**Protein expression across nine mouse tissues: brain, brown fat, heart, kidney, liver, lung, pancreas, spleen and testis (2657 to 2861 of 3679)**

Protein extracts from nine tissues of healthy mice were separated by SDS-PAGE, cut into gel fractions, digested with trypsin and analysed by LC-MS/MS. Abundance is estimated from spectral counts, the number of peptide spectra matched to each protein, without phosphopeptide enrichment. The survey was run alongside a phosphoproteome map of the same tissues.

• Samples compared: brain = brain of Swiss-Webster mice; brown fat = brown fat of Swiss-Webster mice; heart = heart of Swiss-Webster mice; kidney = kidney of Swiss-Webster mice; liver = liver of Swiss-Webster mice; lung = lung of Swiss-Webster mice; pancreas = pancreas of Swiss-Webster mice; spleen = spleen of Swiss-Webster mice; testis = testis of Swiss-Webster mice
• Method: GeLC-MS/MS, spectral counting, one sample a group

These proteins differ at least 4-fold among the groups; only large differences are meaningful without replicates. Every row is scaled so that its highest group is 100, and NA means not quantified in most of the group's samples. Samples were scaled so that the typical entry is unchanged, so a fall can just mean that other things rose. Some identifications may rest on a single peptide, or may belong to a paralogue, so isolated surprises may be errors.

Symbol	Protein name	brain	brown fat	heart	kidney	liver	lung	pancreas	spleen	testis
Col1a2	Collagen alpha-2(I) chain	5	100	53	34	11	64	15	42	28
Tars2	Threonine--tRNA ligase, mitochondrial	31	100	80	43	11	5	8	42	37
Timm23	Mitochondrial import inner membrane translocase subunit Tim23	26	100	60	53	71	18	38	58	28
Abcd2	ATP-binding cassette sub-family D member 2	5	100	7	NA	81	NA	NA	NA	5
Armc1	Armadillo repeat-containing protein 1	73	42	100	67	22	27	23	17	19
Mrps2	Small ribosomal subunit protein uS2m	31	58	100	38	16	9	30	21	32
Ube3c	Ubiquitin-protein ligase E3C	57	8	100	14	60	18	15	33	83
Prei4	Putative glycerophosphodiester phosphodiesterase 5	94	NA	100	NA	NA	9	NA	29	14
Atp5j	ATP synthase-coupling factor 6, mitochondrial	37	25	100	86	60	5	98	4	32
Cox7a1	Cytochrome c oxidase subunit 7A1, mitochondrial	NA	58	100	19	NA	9	NA	NA	9
Phka1	Phosphorylase b kinase regulatory subunit alpha, skeletal muscle isoform	73	33	100	10	NA	5	8	NA	NA
Lclat1	Lysocardiolipin acyltransferase 1	5	8	100	10	16	14	15	4	9
Mrpl39	Large ribosomal subunit protein mL39	57	33	100	34	11	NA	8	17	14
Pex19	Peroxisomal biogenesis factor 19	42	50	100	48	65	41	23	42	56
Mrpl1	Large ribosomal subunit protein uL1m	21	67	100	91	38	NA	8	4	19
LOC100048541	Thioredoxin-related transmembrane protein 2	94	8	100	34	38	5	23	25	28
Cacna1c	Voltage-dependent L-type calcium channel subunit alpha-1C	5	NA	100	NA	NA	NA	NA	NA	5
Nid2	Nidogen-2	NA	92	100	19	NA	18	8	NA	NA
Dcun1d2	DCN1-like protein 2	26	8	100	10	NA	9	NA	NA	5
Ccdc90b	Coiled-coil domain-containing protein 90B, mitochondrial	5	92	100	53	22	5	NA	8	19
Phyhd1	Phytanoyl-CoA dioxygenase domain-containing protein 1	NA	8	100	58	87	9	NA	17	NA
Nfs1	Cysteine desulfurase	84	83	100	91	33	14	38	33	42
Hgs	Hepatocyte growth factor-regulated tyrosine kinase substrate	100	34	7	39	55	65	38	29	42
Stx6	Syntaxin-6	100	17	13	14	5	14	15	38	28
Rnmt	mRNA cap guanine-N(7) methyltransferase	100	NA	7	NA	NA	NA	NA	46	33
Abhd12	Lysophosphatidylserine lipase ABHD12	100	17	34	29	5	32	8	50	47
Wbp2	WW domain-binding protein 2	100	NA	34	29	16	37	8	13	42
LOC100044212	guanylate cyclase 1, soluble, alpha 2	100	8	NA	NA	NA	51	NA	17	NA
Kras	GTPase KRas	100	25	7	48	49	74	15	29	42
Dctn4	Dynactin subunit 4	100	25	20	29	NA	69	8	42	70
Ahi1	Jouberin	100	NA	NA	NA	NA	5	NA	NA	NA
Ado	2-aminoethanethiol dioxygenase	100	17	27	5	5	18	15	13	47
Gltp	Glycolipid transfer protein	100	17	NA	29	NA	55	30	55	5
Rab12	Ras-related protein Rab-12	100	8	94	43	11	60	8	NA	19
Lin7b	Protein lin-7 homolog B	100	17	13	14	5	23	15	13	19
Nlgn2	Neuroligin-2	100	NA	NA	5	NA	NA	NA	NA	NA
Robo2	Roundabout homolog 2	100	NA	NA	10	16	14	30	NA	NA
Nedd8	Ubiquitin-like protein NEDD8	100	NA	34	24	33	46	15	21	70
Ncor2	Nuclear receptor corepressor 2	32	NA	7	NA	6	14	100	34	99
Scfd2	Sec1 family domain-containing protein 2	11	NA	20	15	17	14	100	26	38
Gm6816	similar to RIKEN cDNA 1110033J19 gene	16	51	27	29	22	28	100	30	19
Trabd	TraB domain-containing protein	5	NA	41	5	33	19	100	21	NA
Kdelr1	ER lumen protein-retaining receptor 1	11	8	34	59	50	51	100	47	24
Metap1	Methionine aminopeptidase 1	NA	NA	14	29	6	NA	100	21	42
Htatsf1	17S U2 SnRNP complex component HTATSF1	5	8	54	NA	33	NA	100	4	85
Slc7a1	High affinity cationic amino acid transporter 1	NA	NA	NA	NA	NA	NA	100	21	19
Gm6109	similar to ribosomal protein L30	16	25	14	34	72	56	100	26	28
Fam98a	Protein FAM98A	NA	25	7	10	28	9	100	30	14
Ncln	BOS complex subunit NCLN	16	25	20	49	44	28	100	38	75
Srrt	Serrate RNA effector molecule homolog	48	17	61	44	66	47	100	72	94
BC030476	Uncharacterized protein C8orf47 homolog	5	NA	NA	NA	NA	NA	100	NA	NA
Galnt7	N-acetylgalactosaminyltransferase 7	NA	NA	NA	NA	NA	NA	100	9	NA
Gm5614	hypothetical protein	NA	NA	NA	34	55	33	100	26	5
Iyd	Iodotyrosine deiodinase 1	NA	NA	NA	25	100	5	8	NA	NA
Hyi	Putative hydroxypyruvate isomerase	21	17	NA	79	100	33	15	34	19
Man1a	Mannosyl-oligosaccharide 1,2-alpha-mannosidase IA	NA	NA	NA	NA	100	5	93	21	NA
Cpped1	Serine/threonine-protein phosphatase CPPED1	16	68	75	39	100	23	NA	4	24
Irgm1	Immunity-related GTPase family M protein 1	NA	9	20	34	100	28	39	81	NA
Taok3	Serine/threonine-protein kinase TAO3	5	NA	NA	5	100	47	8	98	5
Zmpste24	CAAX prenyl protease 1 homolog	5	NA	7	83	100	70	46	26	24
Ddi2	Protein DDI1 homolog 2	11	17	27	34	100	42	8	85	9
Gm15435	60S ribosomal protein L28	21	17	14	88	100	33	85	51	47
Ubxn1	UBX domain-containing protein 1	48	26	14	20	39	66	16	47	100
Ddx39	ATP-dependent RNA helicase DDX39	NA	9	NA	40	6	5	8	56	100
Anln	Anillin	11	NA	NA	NA	NA	NA	NA	26	100
Lrrc23	Leucine-rich repeat-containing protein 23	NA	NA	NA	NA	NA	NA	8	NA	100
LOC100040531	Dynein light chain Tctex-type 1	11	17	14	30	11	14	23	13	100
1810063B07Rik	Uncharacterized protein C6orf64 homolog	5	NA	14	5	39	5	8	4	100
Cog6	Conserved oligomeric Golgi complex subunit 6	NA	NA	NA	10	6	14	16	NA	100
Fbxo21	F-box only protein 21	16	17	NA	5	6	NA	NA	NA	100
Pbk	Lymphokine-activated killer T-cell-originated protein kinase	NA	NA	NA	NA	NA	5	NA	21	100
Ogfr	Opioid growth factor receptor	48	69	75	NA	73	47	16	64	100
Ublcp1	Ubiquitin-like domain-containing CTD phosphatase 1	27	NA	14	25	17	9	16	73	100
Gnpat	Dihydroxyacetone phosphate acyltransferase	5	34	75	40	NA	24	NA	13	100
Gm6776	similar to leucine zipper transcription factor-like 1	48	9	14	35	6	42	16	26	100
Tspan8	Tetraspanin-8	NA	NA	NA	30	NA	100	NA	9	NA
Adam10	Disintegrin and metalloproteinase domain-containing protein 10	11	17	35	45	NA	100	16	78	24
Sypl	Synaptophysin-like protein 1	22	17	69	85	34	100	94	17	58
Npr1	Atrial natriuretic peptide receptor 1	NA	26	NA	20	6	100	NA	NA	72
Inpp5b	Type II inositol 1,4,5-trisphosphate 5-phosphatase	NA	9	NA	60	11	100	NA	87	72
Shank3	SH3 and multiple ankyrin repeat domains protein 3	NA	9	14	NA	NA	100	NA	NA	NA
Mobkl1a	Mps one binder kinase activator-like 1A	27	26	28	50	28	100	24	74	58
Cpne3	Copine-3	16	78	42	25	56	100	24	82	34
Hmgb1l		49	35	55	75	34	100	39	52	14
Klc4	Kinesin light chain 4	38	9	35	75	40	100	47	13	34
Xrcc6	X-ray repair cross-complementing protein 6	NA	NA	NA	10	11	5	31	100	82
Ube2c	Ubiquitin-conjugating enzyme E2 C	5	NA	NA	NA	NA	NA	NA	100	5
Sept1	septin 1	22	NA	NA	NA	NA	NA	NA	100	NA
Evl	Ena/VASP-like protein	22	NA	NA	NA	NA	29	NA	100	24
Arhgef6	Rho guanine nucleotide exchange factor 6	11	NA	28	10	17	48	16	100	NA
Pik3c3	Phosphatidylinositol 3-kinase catalytic subunit type 3	54	43	NA	5	6	72	NA	100	39
Dhx38	Putative uncharacterized protein	11	17	14	20	28	24	39	100	77
Supt16h	FACT complex subunit SPT16	NA	NA	NA	20	17	NA	NA	100	NA
Sin3a	Paired amphipathic helix protein Sin3a	NA	NA	NA	15	6	10	NA	100	39
Gm2a	Ganglioside GM2 activator	22	43	NA	100	74	29	8	30	72
Glb1	Beta-galactosidase	16	NA	21	100	17	19	16	43	39
Trpv4	Transient receptor potential cation channel subfamily V member 4	5	9	14	100	6	5	24	4	NA
Tpk1	Thiamine pyrophosphokinase 1	11	NA	NA	100	40	43	63	17	NA
Twf1	Twinfilin-1	44	43	21	100	68	91	87	52	53
Reep2	Receptor expression-enhancing protein 2	100	NA	NA	NA	NA	NA	NA	NA	15
Cd47	Leukocyte surface antigen CD47	100	53	7	15	12	39	NA	62	15
Trappc9	Trafficking protein particle complex subunit 9	100	53	43	20	6	19	88	22	10
Gdpd1	Lysophospholipase D GDPD1	100	NA	43	NA	NA	34	40	9	30
Pdap1	28 kDa heat- and acid-stable phosphoprotein	100	18	71	36	58	29	56	22	79
2310022B05Rik	Uncharacterized protein C1orf198 homolog	100	NA	NA	NA	NA	49	NA	44	25
Hcn1	Potassium/sodium hyperpolarization-activated cyclic nucleotide-gated channel 1	100	NA	NA	5	NA	NA	8	NA	NA
Tmod2	Tropomodulin-2	100	NA	NA	NA	NA	NA	NA	NA	5
Exoc7	Exocyst complex component 7	100	18	7	66	17	68	8	53	64
Pde1a	Dual specificity calcium/calmodulin-dependent 3',5'-cyclic nucleotide phosphodiesterase 1A	100	NA	NA	NA	NA	NA	8	NA	NA
Rgs6	Regulator of G-protein signaling 6	100	NA	7	NA	NA	NA	NA	NA	NA
Vps16	Vacuolar protein sorting-associated protein 16 homolog	100	9	NA	46	29	68	16	49	44
Nefm	Neurofilament medium polypeptide	100	NA	NA	10	6	NA	NA	NA	NA
Efr3b	Protein EFR3 homolog B	100	NA	NA	5	NA	NA	NA	NA	NA
Kbtbd11	Kelch repeat and BTB domain-containing protein 11	100	NA	NA	5	NA	NA	NA	18	NA
Hisppd2a	Hisppd2a protein	100	27	7	5	NA	10	8	13	NA
Gmfb	Glia maturation factor beta	100	53	7	56	52	44	32	49	74
Lmcd1	LIM and cysteine-rich domains protein 1	11	27	100	26	NA	83	8	63	10
1810026J23Rik	Uncharacterized protein C19orf52 homolog	39	54	100	31	17	5	16	18	10
Rdh14	Retinol dehydrogenase 14	95	98	100	46	70	25	NA	36	45
Ndufb2	NADH dehydrogenase [ubiquinone] 1 beta subcomplex subunit 2, mitochondrial	17	80	100	31	17	5	24	NA	10
Mrpl45	Large ribosomal subunit protein mL45	34	54	100	41	29	10	NA	18	5
Afm	Afamin	NA	71	100	41	58	93	NA	18	35
Mrpl28	Large ribosomal subunit protein bL28m	22	27	100	31	12	NA	NA	18	10
Mrps9	Small ribosomal subunit protein uS9m	17	54	100	57	41	5	8	13	5
Mrpl3	Large ribosomal subunit protein uL3m	11	18	100	10	17	5	NA	NA	5
Bpgm	Bisphosphoglycerate mutase	50	63	100	41	23	69	24	76	35
Mmrn2	Multimerin-2	6	80	100	51	NA	49	8	NA	NA
A230051G13Rik	Putative transferase C1orf69 homolog, mitochondrial	56	71	100	72	29	5	NA	58	30
Ppm1b	Protein phosphatase 1B	45	54	72	31	23	15	8	36	100
Pdcl2	Phosducin-like protein 2	NA	NA	NA	NA	NA	15	NA	NA	100
Chd1l	Chromodomain-helicase-DNA-binding protein 1-like	NA	NA	NA	NA	NA	NA	NA	18	100
Puf60	Poly(U)-binding-splicing factor PUF60	23	18	22	16	18	20	8	59	100
Cenpf	centromere protein F	28	9	NA	NA	NA	NA	8	27	100
Msto1	Protein misato homolog 1	NA	NA	NA	NA	NA	NA	NA	5	100
Rabl5	Rab-like protein 5	73	NA	NA	36	6	25	8	45	100
Myef2	Myelin expression factor 2	6	NA	NA	NA	NA	15	NA	14	100
Cog8	Conserved oligomeric Golgi complex subunit 8	23	NA	NA	NA	NA	30	16	45	100
Kifap3	Kinesin-associated protein 3	45	9	NA	10	NA	25	24	9	100
Topbp1	DNA topoisomerase 2-binding protein 1	6	NA	7	NA	NA	NA	NA	14	100
Parg	Poly(ADP-ribose) glycohydrolase	NA	NA	7	NA	NA	NA	NA	9	100
Akr1b8	Aldose reductase-related protein 2	NA	18	22	5	18	40	NA	32	100
Gpt2	Alanine aminotransferase 2	11	NA	NA	5	100	NA	8	NA	100
Mrpl22	Large ribosomal subunit protein uL22m	28	81	87	57	100	5	NA	32	15
Pctp	Phosphatidylcholine transfer protein	NA	18	NA	31	100	5	8	5	40
Mib1	E3 ubiquitin-protein ligase MIB1	NA	9	NA	26	100	5	16	5	15
Cyp4f14	Leukotriene-B4 omega-hydroxylase 3	NA	NA	NA	NA	100	NA	NA	9	NA
Sigmar1	Sigma non-opioid intracellular receptor 1	17	9	14	10	100	20	41	5	15
Ebp	3-beta-hydroxysteroid-Delta(8),Delta(7)-isomerase	NA	NA	7	21	100	15	16	14	15
Hsd17b7	3-keto-steroid reductase/17-beta-hydroxysteroid dehydrogenase 7	NA	NA	NA	10	100	10	8	5	NA
Dnajc8	DnaJ homolog subfamily C member 8	51	36	NA	16	12	75	33	100	91
Lgals3bp	Galectin-3-binding protein	NA	NA	NA	42	65	30	NA	100	5
Ncaph	Condensin complex subunit 2	NA	NA	NA	NA	NA	NA	8	100	20
Trnt1	CCA tRNA nucleotidyltransferase 1, mitochondrial	51	45	29	21	12	45	25	100	76
Ccdc22	Coiled-coil domain-containing protein 22	85	36	22	52	65	55	25	100	25
Abcc3	ATP-binding cassette sub-family C member 3	6	18	7	47	59	30	8	100	10
Gusb	Beta-glucuronidase	NA	NA	7	21	41	50	NA	100	10
Git2	ARF GTPase-activating protein GIT2	11	NA	22	10	NA	65	NA	100	10
Aip	AH receptor-interacting protein	51	9	51	21	30	65	25	100	50
Sdhd	Succinate dehydrogenase [ubiquinone] cytochrome b small subunit, mitochondrial	40	100	51	42	30	10	16	5	25
Rars2	Probable arginine--tRNA ligase, mitochondrial	11	100	51	89	30	5	NA	36	56
Mipep	Mitochondrial intermediate peptidase	34	100	87	89	47	NA	8	18	35
Ttc15	Tetratricopeptide repeat protein 15	40	100	7	16	18	40	8	55	50
Mrps34	Small ribosomal subunit protein mS34	40	100	95	42	77	10	8	18	35
Serpina1d	Alpha-1-antitrypsin 1-4	6	100	58	26	47	45	8	23	45
Arhgap18	Rho GTPase-activating protein 18	NA	100	22	21	NA	25	NA	46	20
Slfn5	Schlafen family member 5	6	100	44	31	NA	50	NA	73	NA
Scd1	Acyl-CoA desaturase 1	NA	100	NA	NA	6	5	NA	NA	NA
Casq1	Calsequestrin-1	NA	100	29	NA	NA	20	NA	NA	NA
Atg7	Ubiquitin-like modifier-activating enzyme ATG7	86	45	7	52	95	100	16	82	96
Ppp1cb	Serine/threonine-protein phosphatase PP1-beta catalytic subunit	97	36	87	47	6	100	33	91	96
Ifih1	Interferon-induced helicase C domain-containing protein 1	NA	NA	7	NA	89	100	25	50	NA
Ptprg	Receptor-type tyrosine-protein phosphatase gamma	29	36	15	63	NA	100	NA	NA	NA
Fcho2	F-BAR domain only protein 2	6	27	15	37	24	100	25	18	15
Kdelc2	KDEL (Lys-Asp-Glu-Leu) containing 2 protein	NA	NA	22	5	12	100	NA	14	56
Daam2	Disheveled-associated activator of morphogenesis 2	40	NA	22	16	6	100	NA	5	10
Caskin2	Caskin-2	17	9	7	NA	NA	100	25	NA	5
Pkhd1	Fibrocystin	NA	NA	NA	100	6	NA	NA	NA	5
Galns	N-acetylgalactosamine-6-sulfatase	6	NA	NA	100	6	10	NA	18	10
IPI00923039	Abcc4 protein	NA	37	15	100	NA	NA	NA	27	5
Naprt1	Nicotinate phosphoribosyltransferase	NA	92	37	42	96	20	100	32	NA
Hook1	Protein Hook homolog 1	6	NA	22	64	24	15	100	5	61
Ap1m2	AP-1 complex subunit mu-2	NA	NA	NA	11	NA	5	100	NA	NA
Ccdc47	PAT complex subunit CCDC47	6	64	22	26	54	86	100	32	51
Iqgap3	IQ motif containing GTPase activating protein 3	12	9	37	48	30	76	100	51	20
Slc30a7	Zinc transporter 7	NA	NA	NA	11	18	30	100	14	10
BC003331	Protein odr-4 homolog	6	NA	NA	21	6	NA	100	14	NA
Rab3d	Ras-related protein Rab-3D	12	NA	44	21	12	35	100	9	5
Dap	Death-associated protein 1	NA	NA	NA	NA	NA	NA	100	NA	5
Pfdn4	prefoldin 4 isoform 1	75	NA	29	37	36	15	100	18	77
Myo5c	myosin VC	NA	NA	NA	NA	NA	5	100	NA	NA
Ddx3x	ATP-dependent RNA helicase DDX3X	12	28	22	11	24	51	100	83	15
Gm7806	hypothetical protein	6	28	29	32	24	25	100	23	10
Dpp9	Dipeptidyl peptidase 9	6	9	22	11	90	35	100	60	NA
Gm5453	similar to ribosomal protein L27A	12	18	15	16	12	15	100	37	15
Pycrl	Pyrroline-5-carboxylate reductase 3	52	28	51	79	48	15	100	28	5
Vkorc1	Vitamin K epoxide reductase complex subunit 1	NA	18	NA	11	66	15	100	NA	15
Rpl32	Large ribosomal subunit protein eL32	NA	9	15	26	66	30	100	92	20
Copz2	Coatomer subunit zeta-2	NA	18	7	5	12	15	100	NA	5
Eif2b2	Translation initiation factor eIF2B subunit beta	23	NA	7	21	48	5	100	46	31
Sos1	Son of sevenless homolog 1	100	9	NA	22	NA	21	26	14	63
S100b	Protein S100-B	100	47	NA	NA	NA	NA	NA	NA	10
Abi2	Abl interactor 2	100	NA	NA	16	NA	10	9	NA	10
Hdac4	Histone deacetylase 4	100	NA	NA	5	NA	26	NA	5	NA
Dtna	Dystrobrevin alpha	100	NA	53	NA	NA	26	NA	NA	5
Prkca	Protein kinase C alpha type	100	NA	8	5	NA	72	9	38	NA